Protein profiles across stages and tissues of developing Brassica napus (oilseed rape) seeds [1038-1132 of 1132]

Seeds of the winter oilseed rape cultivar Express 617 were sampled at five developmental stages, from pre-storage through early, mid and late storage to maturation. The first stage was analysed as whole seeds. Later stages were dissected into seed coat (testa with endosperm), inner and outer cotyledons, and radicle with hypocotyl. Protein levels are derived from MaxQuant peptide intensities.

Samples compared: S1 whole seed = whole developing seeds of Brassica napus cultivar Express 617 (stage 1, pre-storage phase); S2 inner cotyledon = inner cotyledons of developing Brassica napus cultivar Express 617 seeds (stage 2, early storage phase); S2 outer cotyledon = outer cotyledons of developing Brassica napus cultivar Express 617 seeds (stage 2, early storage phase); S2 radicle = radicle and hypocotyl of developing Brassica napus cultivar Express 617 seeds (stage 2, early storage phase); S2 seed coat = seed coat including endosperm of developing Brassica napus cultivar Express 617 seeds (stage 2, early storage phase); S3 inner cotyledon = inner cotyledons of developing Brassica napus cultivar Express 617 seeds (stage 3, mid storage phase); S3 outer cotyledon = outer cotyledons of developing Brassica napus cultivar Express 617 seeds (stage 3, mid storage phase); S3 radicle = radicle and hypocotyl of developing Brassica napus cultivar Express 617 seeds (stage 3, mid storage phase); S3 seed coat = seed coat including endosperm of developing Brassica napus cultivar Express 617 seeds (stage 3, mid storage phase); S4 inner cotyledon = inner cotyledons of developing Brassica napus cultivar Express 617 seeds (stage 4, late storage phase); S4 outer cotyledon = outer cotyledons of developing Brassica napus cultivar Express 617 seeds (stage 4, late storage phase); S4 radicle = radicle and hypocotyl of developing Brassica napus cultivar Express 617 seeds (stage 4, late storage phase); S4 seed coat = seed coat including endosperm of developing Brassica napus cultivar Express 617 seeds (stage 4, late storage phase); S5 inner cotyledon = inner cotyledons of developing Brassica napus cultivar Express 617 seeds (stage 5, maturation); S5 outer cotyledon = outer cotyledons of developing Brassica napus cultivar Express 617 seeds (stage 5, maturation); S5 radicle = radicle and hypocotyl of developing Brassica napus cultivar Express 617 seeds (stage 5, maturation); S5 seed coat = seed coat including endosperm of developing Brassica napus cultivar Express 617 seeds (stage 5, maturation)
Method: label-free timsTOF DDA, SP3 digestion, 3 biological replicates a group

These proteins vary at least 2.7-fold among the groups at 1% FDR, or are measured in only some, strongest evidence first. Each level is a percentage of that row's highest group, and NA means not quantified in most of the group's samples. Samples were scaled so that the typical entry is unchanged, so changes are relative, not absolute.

| id | name | S1 whole seed | S2 inner cotyledon | S2 outer cotyledon | S2 radicle | S2 seed coat | S3 inner cotyledon | S3 outer cotyledon | S3 radicle | S3 seed coat | S4 inner cotyledon | S4 outer cotyledon | S4 radicle | S4 seed coat | S5 inner cotyledon | S5 outer cotyledon | S5 radicle | S5 seed coat |
| --- | --- | --- | --- | --- | --- | --- | --- | --- | --- | --- | --- | --- | --- | --- | --- | --- | --- | --- |
| A08p18160.1_BnaDAR | XP_013656294.1 serine hydroxymethyltransferase 3, chloroplastic-like | 70 | 99 | 77 | 100 | 46 | 78 | 88 | 80 | 52 | 48 | 81 | 59 | 40 | 32 | 33 | 56 | 28 |
| A02p24530.1_BnaDAR | XP_009128526.1 importin subunit alpha-3 | 70 | 100 | 85 | 100 | 50 | 39 | 36 | 21 | 61 | NA | NA | NA | 21 | 63 | 30 | 75 | 31 |
| A05p02170.1_BnaDAR | No Annotation | NA | NA | NA | NA | NA | NA | NA | NA | NA | NA | NA | NA | NA | 31 | 100 | NA | NA |
| A08p27730.1_BnaDAR |  | 66 | 100 | 99 | 94 | 62 | 82 | 75 | 60 | 42 | 45 | 34 | 32 | 51 | 47 | 59 | 63 | 60 |
| C05p01570.1_BnaDAR | XP_013584553.1 glutathione S-transferase F6-like | 40 | NA | NA | NA | 55 | NA | NA | NA | 55 | NA | NA | NA | 100 | NA | NA | NA | 31 |
| C06p16990.1_BnaDAR | XP_022560606.1 acylamino-acid-releasing enzyme-like isoform X2 | 100 | 32 | 36 | 45 | 92 | 54 | 49 | 64 | 71 | 73 | 34 | 73 | 57 | 24 | 33 | 55 | 69 |
| C09p49220.1_BnaDAR | XP_013606828.1 putative glucose-6-phosphate 1-epimerase | 70 | 27 | 59 | 45 | 73 | 43 | 67 | 61 | 52 | 75 | 67 | 66 | 69 | 100 | 75 | 55 | 78 |
| C09p10300.1_BnaDAR | XP_013710641.1 4-alpha-glucanotransferase DPE1, chloroplastic/amyloplastic | 73 | 47 | 39 | 53 | 95 | 69 | 60 | 62 | 91 | 94 | 96 | 61 | 100 | NA | NA | NA | 28 |
| A02p03610.1_BnaDAR |  | 100 | 51 | 33 | 56 | 58 | 34 | 43 | 38 | 60 | 52 | 37 | 40 | 71 | 45 | 28 | 58 | 78 |
| C04p49170.1_BnaDAR | XP_013636548.1 isoleucine--tRNA ligase, cytoplasmic | 97 | 66 | 65 | 66 | 80 | 64 | 55 | 68 | 100 | 59 | 36 | 37 | 77 | 37 | 40 | 74 | 43 |
| C08p30190.1_BnaDAR | XP_013736863.1 protein disulfide isomerase-like 1-3 | 69 | 51 | 36 | 49 | 86 | 49 | 60 | 51 | 77 | 59 | 57 | 62 | 86 | 52 | 67 | 64 | 100 |
| A08p12410.1_BnaDAR | XP_013655761.1 importin subunit alpha-2 | 64 | 100 | 74 | 65 | 88 | 76 | 95 | 72 | 72 | 79 | 69 | 32 | 76 | 64 | 95 | 88 | 72 |
| C08p10310.1_BnaDAR | XP_013710468.1 proton pump-interactor 1-like | 50 | 47 | 61 | 65 | 66 | 73 | 81 | 91 | 69 | 100 | 78 | 97 | 77 | 37 | 45 | 57 | 61 |
| C07p02170.1_BnaDAR | XP_013595418.1 60S ribosomal protein L28-1-like | 59 | 56 | 52 | 61 | 45 | 44 | 45 | 46 | 47 | 45 | 44 | 52 | 34 | 75 | 59 | 100 | 61 |
| A05p16340.1_BnaDAR | XP_009144656.1 basic leucine zipper and W2 domain-containing protein 2 | 49 | 45 | 51 | 53 | 32 | 38 | 38 | 43 | 38 | 46 | 46 | 57 | 38 | 40 | 39 | 100 | 32 |
| A01p00550.1_BnaDAR | XP_009126368.1 alanine--glyoxylate aminotransferase 2 homolog 1, mitochondrial | 77 | 42 | 37 | 64 | 64 | 54 | 53 | 82 | 87 | 100 | 88 | 75 | 55 | 42 | 61 | 84 | 56 |
| A10p25160.1_BnaDAR | XP_009121809.2 protein adenylyltransferase SelO | 31 | 40 | 49 | 47 | 44 | 26 | 42 | 28 | 35 | 34 | 31 | 29 | 69 | 100 | 80 | 40 | 87 |
| A09p17320.1_BnaDAR | XP_013659353.1 cytochrome P450 71B17-like | NA | NA | NA | NA | NA | NA | NA | NA | NA | NA | NA | NA | NA | 43 | 21 | 100 | NA |
| A03p45170.1_BnaDAR | XP_013736704.1 proline iminopeptidase | 80 | 62 | 50 | 66 | 73 | 55 | 80 | 70 | 85 | 88 | 80 | 100 | 85 | 33 | 60 | 54 | 84 |
| A02p37160.1_BnaDAR |  | 67 | 51 | 53 | 65 | 75 | 48 | 52 | 59 | 90 | 57 | 66 | 36 | 100 | 55 | 87 | 49 | 68 |
| C01p37000.1_BnaDAR | XP_013672332.1 probable nucleoredoxin 1 | 100 | 45 | 48 | 44 | 92 | 47 | 41 | 37 | 87 | 33 | 49 | 36 | 42 | 48 | 55 | 55 | 53 |
| A06p40400.1_BnaDAR |  | 85 | 39 | 33 | 70 | 100 | 50 | 47 | 45 | 95 | 60 | 59 | 38 | 68 | 29 | 28 | 26 | 48 |
| C09p72200.1_BnaDAR | XP_013611979.1 sulfite reductase [ferredoxin], chloroplastic | 51 | 59 | 49 | 55 | 68 | 29 | 60 | 51 | 58 | 57 | 79 | 55 | 72 | 82 | 100 | 74 | 80 |
| A03p02370.1_BnaDAR |  | NA | NA | NA | NA | 31 | NA | NA | NA | 66 | NA | NA | NA | 100 | NA | NA | NA | 24 |
| A03p48820.1_BnaDAR |  | 44 | 47 | 55 | 46 | 60 | 41 | 39 | 53 | 69 | 37 | 59 | 53 | 100 | 58 | 55 | 47 | 67 |
| A07p24230.1_BnaDAR |  | 46 | 84 | 60 | 67 | 63 | 80 | 93 | 71 | 56 | 85 | 100 | 82 | 55 | 37 | 68 | 81 | 50 |
| A10p02990.1_BnaDAR | XP_009119278.1 aldehyde oxidase 4 | 42 | NA | NA | NA | 47 | NA | NA | NA | 52 | NA | NA | NA | 55 | NA | NA | NA | 100 |
| A06p05470.1_BnaDAR | XP_009148103.1 protein STRICTOSIDINE SYNTHASE-LIKE 3 | 73 | 39 | 50 | 44 | 38 | 49 | 38 | 22 | 52 | 30 | 24 | 23 | 100 | NA | NA | NA | 52 |
| A01p00400.1_BnaDAR |  | 51 | 83 | 87 | 75 | 60 | 68 | 70 | 53 | 36 | 66 | 71 | 90 | 41 | 100 | 95 | 86 | 76 |
| A06p09440.1_BnaDAR | XP_013671769.1 fumarylacetoacetase-like | 67 | 49 | 34 | 53 | 100 | 62 | 62 | 56 | 71 | 52 | 52 | 40 | 87 | 61 | 56 | 55 | 56 |
| A05p02180.1_BnaDAR | No Annotation | NA | NA | NA | NA | NA | NA | NA | NA | NA | NA | NA | NA | NA | 100 | 91 | 78 | 32 |
| A03p03060.1_BnaDAR | XP_013708484.1 cytosolic sulfotransferase 15-like | NA | NA | NA | NA | NA | NA | NA | 62 | NA | 99 | 39 | 100 | NA | NA | NA | NA | NA |
| C05p40670.1_BnaDAR | XP_013638462.1 late embryogenesis abundant protein D-34-like | NA | NA | NA | NA | NA | NA | NA | NA | NA | NA | NA | NA | NA | 90 | 100 | 69 | 69 |
| A02p33040.1_BnaDAR | XP_009129134.1 cullin-associated NEDD8-dissociated protein 1 | 100 | 50 | 55 | 63 | 58 | 45 | 46 | 45 | 59 | 36 | 39 | 35 | 55 | 34 | 39 | 38 | 45 |
| C08p17790.1_BnaDAR | XP_013603129.1 ATPase 10, plasma membrane-type | 36 | NA | NA | NA | 49 | NA | NA | NA | 62 | NA | NA | NA | 100 | NA | NA | NA | NA |
| A09p40930.1_BnaDAR |  | 100 | 64 | 45 | 72 | 81 | 61 | 68 | 63 | 83 | 71 | 52 | 48 | 84 | 44 | 41 | 37 | 61 |
| C05p46570.1_BnaDAR | XP_013744112.1 phospholipase A-2-activating protein | 97 | 71 | 63 | 100 | 87 | 58 | 77 | 80 | 91 | 66 | 76 | 63 | 66 | 31 | 31 | 53 | 62 |
| A01p02610.1_BnaDAR |  | 71 | 65 | 69 | 69 | 60 | 62 | 69 | 49 | 42 | 69 | 62 | 79 | 36 | 68 | 83 | 100 | 59 |
| A10p10910.1_BnaDAR | XP_009119891.3 importin subunit beta-1 | 100 | 41 | 84 | 56 | 75 | 70 | 44 | 38 | 71 | 46 | 37 | 40 | 95 | 76 | 44 | 75 | 63 |
| A10p32450.1_BnaDAR | XP_013668355.1 1,4-alpha-glucan-branching enzyme 2-2, chloroplastic/amyloplastic isoform X1 | 59 | 49 | 66 | 100 | 87 | 74 | 59 | 81 | 75 | 40 | 47 | 58 | 46 | NA | NA | NA | NA |
| A05p26270.1_BnaDAR | XP_009145325.1 late embryogenesis abundant protein 31 | NA | NA | NA | NA | NA | NA | NA | NA | NA | NA | NA | NA | NA | 74 | 100 | 53 | 73 |
| A02p12040.1_BnaDAR |  | NA | NA | NA | NA | 40 | NA | NA | NA | 57 | NA | NA | NA | 46 | NA | NA | NA | 100 |
| A09p15940.1_BnaDAR | XP_013659343.1 aspartate aminotransferase, cytoplasmic isozyme 2 | 38 | NA | NA | NA | 48 | NA | NA | NA | 55 | NA | NA | NA | 100 | NA | NA | NA | 35 |
| A02p19020.1_BnaDAR |  | 100 | NA | NA | NA | 81 | NA | NA | NA | 74 | NA | NA | NA | 74 | NA | NA | NA | 92 |
| A04p20520.1_BnaDAR |  | 69 | 42 | 61 | 48 | 75 | 34 | 57 | 67 | 71 | 46 | 61 | 60 | 71 | 90 | 83 | 81 | 100 |
| A01p39220.1_BnaDAR |  | NA | NA | NA | 100 | NA | NA | NA | 42 | NA | NA | NA | NA | NA | NA | NA | NA | NA |
| A04p24990.1_BnaDAR | XP_009141246.1 protein usf | 48 | 43 | 49 | 35 | 53 | 45 | 38 | 48 | 53 | 45 | 66 | 75 | 57 | 98 | 79 | 100 | 72 |
| C09p13050.1_BnaDAR | XP_013611453.1 peptidyl-prolyl cis-trans isomerase | 92 | 57 | 100 | 59 | 69 | 48 | 68 | 49 | 79 | 36 | 57 | 54 | 79 | 45 | 53 | 68 | 39 |
| A08p09860.1_BnaDAR | XP_013601205.1 glycine-rich cell wall structural protein | NA | NA | NA | NA | NA | NA | NA | NA | NA | NA | NA | NA | NA | 67 | 100 | 85 | 79 |
| C02p03480.1_BnaDAR | XP_013615251.1 succinyl-CoA ligase | 67 | 67 | 75 | 62 | 73 | 65 | 57 | 70 | 71 | 77 | 70 | 37 | 73 | 50 | 89 | 78 | 100 |
| C02p64970.1_BnaDAR | XP_013618617.1 dehydrin Rab18-like | NA | NA | NA | NA | NA | NA | NA | NA | NA | NA | NA | NA | NA | 78 | 74 | 60 | 100 |
| C01p20640.1_BnaDAR | XP_013638033.1 23.6 kDa heat shock protein, mitochondrial | NA | NA | NA | NA | NA | NA | NA | NA | NA | NA | NA | NA | NA | 98 | 84 | 100 | 60 |
| C03p48910.1_BnaDAR | XP_013627419.1 late embryogenesis abundant protein, group 3-like | NA | NA | NA | NA | NA | NA | NA | NA | NA | NA | NA | NA | NA | 100 | 81 | 68 | 83 |
| C03p47810.1_BnaDAR | XP_013701110.1 late embryogenesis abundant protein 29-like | NA | NA | NA | NA | NA | NA | NA | NA | NA | NA | NA | NA | NA | 64 | 73 | 100 | 63 |
| A02p04500.1_BnaDAR | XP_009126210.2 peroxidase 57 | 39 | NA | NA | NA | 51 | NA | NA | NA | 62 | NA | NA | NA | 100 | NA | NA | NA | 81 |
| A02p00190.1_BnaDAR |  | 67 | NA | NA | NA | 71 | NA | NA | NA | 100 | NA | NA | NA | 83 | NA | NA | NA | 93 |
| C06p14370.1_BnaDAR | XP_013742797.1 protein argonaute 2-like isoform X1 | 100 | NA | NA | NA | 70 | NA | NA | NA | 65 | NA | NA | NA | 41 | NA | NA | NA | 58 |
| C06p48240.1_BnaDAR | XP_022560836.1 cytosolic sulfotransferase 18-like | 37 | NA | NA | NA | 67 | NA | NA | NA | 100 | NA | NA | NA | 63 | NA | NA | NA | NA |
| A03p05130.1_BnaDAR | XP_013628604.1 alpha-glucosidase | 96 | NA | NA | NA | 100 | NA | NA | NA | 78 | NA | NA | NA | 43 | NA | NA | NA | 65 |
| C08p17680.1_BnaDAR | XP_013708844.1 cytochrome P450 72C1-like | 100 | NA | NA | NA | 92 | NA | NA | NA | 74 | NA | NA | NA | 70 | NA | NA | NA | NA |
| A10p22170.1_BnaDAR | XP_009121408.1 glutathione S-transferase F12 | 73 | NA | NA | NA | 86 | NA | NA | NA | 82 | NA | NA | NA | 100 | NA | NA | NA | NA |
| A08p15920.1_BnaDAR | XP_013701671.2 geraniol 8-hydroxylase-like | 83 | NA | NA | NA | 100 | NA | NA | NA | 83 | NA | NA | NA | 68 | NA | NA | NA | NA |
| A02p39680.1_BnaDAR |  | NA | NA | NA | NA | NA | NA | NA | NA | NA | NA | NA | NA | NA | 91 | 68 | 81 | 100 |
| A07p15720.1_BnaDAR |  | 82 | NA | NA | NA | 99 | NA | NA | NA | 100 | NA | NA | NA | 74 | NA | NA | NA | NA |
| C04p23730.1_BnaDAR | XP_013636559.1 protein argonaute 5 | 100 | NA | NA | NA | 89 | NA | NA | NA | 89 | NA | NA | NA | 55 | NA | NA | NA | NA |
| A05p25270.1_BnaDAR | XP_009145209.1 pinoresinol reductase 1 | 53 | NA | NA | NA | 67 | NA | NA | NA | 58 | NA | NA | NA | 100 | NA | NA | NA | NA |
| A09p34960.1_BnaDAR | XP_013644552.1 protein argonaute 2-like | 100 | NA | NA | NA | 81 | NA | NA | NA | 95 | NA | NA | NA | 49 | NA | NA | NA | NA |
| A01p11700.1_BnaDAR |  | NA | NA | NA | NA | NA | NA | NA | NA | NA | NA | NA | NA | NA | NA | 52 | NA | 100 |
| C04p68870.1_BnaDAR | No Annotation | NA | NA | NA | NA | NA | NA | NA | NA | NA | NA | NA | NA | NA | 72 | 100 | 65 | 47 |
| A01p23450.1_BnaDAR |  | 100 | NA | NA | NA | 79 | NA | NA | NA | 65 | NA | NA | NA | 75 | NA | NA | NA | NA |
| A01p21940.1_BnaDAR | XP_009146845.1 caffeic acid 3-O-methyltransferase | 81 | NA | NA | NA | 100 | NA | NA | NA | 88 | NA | NA | NA | 81 | NA | NA | NA | NA |
| A04p09060.1_BnaDAR | XP_009139654.1 serine carboxypeptidase-like 20 | 100 | NA | NA | NA | 73 | NA | NA | NA | 60 | NA | NA | NA | 68 | NA | NA | NA | 54 |
| C03p80090.1_BnaDAR | No Annotation | NA | NA | NA | NA | NA | NA | NA | NA | NA | NA | NA | NA | NA | 75 | 97 | 100 | 87 |
| A09p46290.1_BnaDAR | XP_009116020.2 phenylalanine ammonia-lyase 2 | 53 | 57 | 65 | 100 | 64 | 77 | 87 | 96 | 79 | 78 | 90 | 77 | 99 | NA | 66 | NA | 60 |
| A02p07480.1_BnaDAR |  | 100 | NA | NA | NA | 69 | NA | NA | NA | 72 | NA | NA | NA | 59 | NA | NA | NA | NA |
| C06p52760.1_BnaDAR | XP_013588114.1 epidermis-specific secreted glycoprotein EP1 | NA | NA | NA | NA | NA | NA | NA | NA | NA | NA | NA | NA | NA | NA | NA | 100 | 78 |
| C03p13340.1_BnaDAR | XP_013680744.1 18.1 kDa class I heat shock protein | NA | NA | NA | NA | NA | NA | NA | NA | NA | NA | NA | NA | NA | 100 | 62 | 66 | 57 |
| C08p47770.1_BnaDAR | XP_013708642.1 1-aminocyclopropane-1-carboxylate oxidase 3 | 89 | NA | NA | NA | 100 | NA | NA | NA | 89 | NA | NA | NA | 88 | NA | NA | NA | NA |
| A03p21140.1_BnaDAR | No Annotation | 71 | NA | NA | NA | 82 | NA | NA | NA | 89 | NA | NA | NA | 62 | NA | NA | NA | 100 |
| A06p17750.1_BnaDAR | NP_564146.1 DPP6 amino-terminal domain protein | 82 | NA | NA | NA | 100 | NA | NA | NA | 88 | NA | NA | NA | 91 | NA | NA | NA | 67 |
| A05p00220.1_BnaDAR | XP_013747513.1 putative indole-3-acetic acid-amido synthetase GH3.9 | 88 | NA | NA | NA | 95 | NA | NA | NA | 100 | NA | NA | NA | 99 | NA | NA | NA | NA |
| A10p31340.1_BnaDAR | XP_013715642.1 alpha-L-arabinofuranosidase 2-like | 96 | NA | NA | NA | 92 | NA | NA | NA | 100 | NA | NA | NA | 87 | NA | NA | NA | NA |
| C05p40750.1_BnaDAR | XP_022550342.1 late embryogenesis abundant protein 31 | NA | NA | NA | NA | NA | NA | NA | NA | NA | NA | NA | NA | NA | 100 | 78 | 89 | 72 |
| A05p28060.1_BnaDAR | XP_033147932.1 polycomb group protein FERTILIZATION-INDEPENDENT ENDOSPERM | 72 | NA | NA | NA | 84 | NA | NA | NA | 91 | NA | NA | NA | 100 | NA | NA | NA | NA |
| A02p44560.1_BnaDAR | XP_009130567.1 dehydrin Rab18-like | NA | NA | NA | NA | NA | NA | NA | NA | NA | NA | NA | NA | NA | 69 | 100 | 87 | 92 |
| C03p18370.1_BnaDAR | XP_013688707.1 low-temperature-induced 65 kDa protein-like isoform X2 | NA | NA | NA | NA | NA | NA | NA | NA | NA | NA | NA | NA | NA | 77 | 80 | 80 | 100 |
| A08p35940.1_BnaDAR |  | 94 | NA | NA | NA | 68 | NA | NA | NA | 79 | NA | NA | NA | 100 | NA | NA | NA | NA |
| C02p19900.1_BnaDAR | XP_013713075.1 low-temperature-induced 65 kDa protein-like | NA | NA | NA | NA | NA | NA | NA | NA | NA | NA | NA | NA | NA | 100 | 92 | 94 | 70 |
| A01p12230.1_BnaDAR | XP_022568721.1 berberine bridge enzyme-like 17 | 86 | NA | NA | NA | 73 | NA | NA | NA | 100 | NA | NA | NA | 94 | NA | NA | NA | 100 |
| A09p14960.1_BnaDAR | XP_013661541.1 putative cell division cycle ATPase isoform X1 | NA | NA | NA | NA | NA | NA | NA | NA | NA | NA | NA | NA | NA | 100 | 80 | 98 | 86 |
| C05p14230.1_BnaDAR | XP_013692504.1 heat shock 70 kDa protein 5-like | NA | NA | NA | NA | NA | NA | NA | NA | NA | NA | NA | NA | NA | 86 | 100 | 100 | 95 |
| A01p37790.1_BnaDAR | XP_009114745.1 PYK10-binding protein 1 | NA | NA | NA | NA | NA | NA | NA | NA | NA | NA | NA | NA | NA | NA | NA | 100 | NA |
| A03p12930.1_BnaDAR | XP_013740315.1 cytochrome P450 71B10 | NA | NA | NA | NA | NA | NA | NA | NA | NA | NA | NA | NA | NA | NA | NA | NA | 100 |
| A04p03850.1_BnaDAR |  | NA | NA | NA | NA | NA | NA | NA | NA | NA | NA | NA | NA | NA | NA | NA | NA | 100 |
| A01p37850.1_BnaDAR |  | NA | NA | NA | NA | NA | NA | NA | NA | NA | NA | NA | NA | NA | NA | NA | NA | 100 |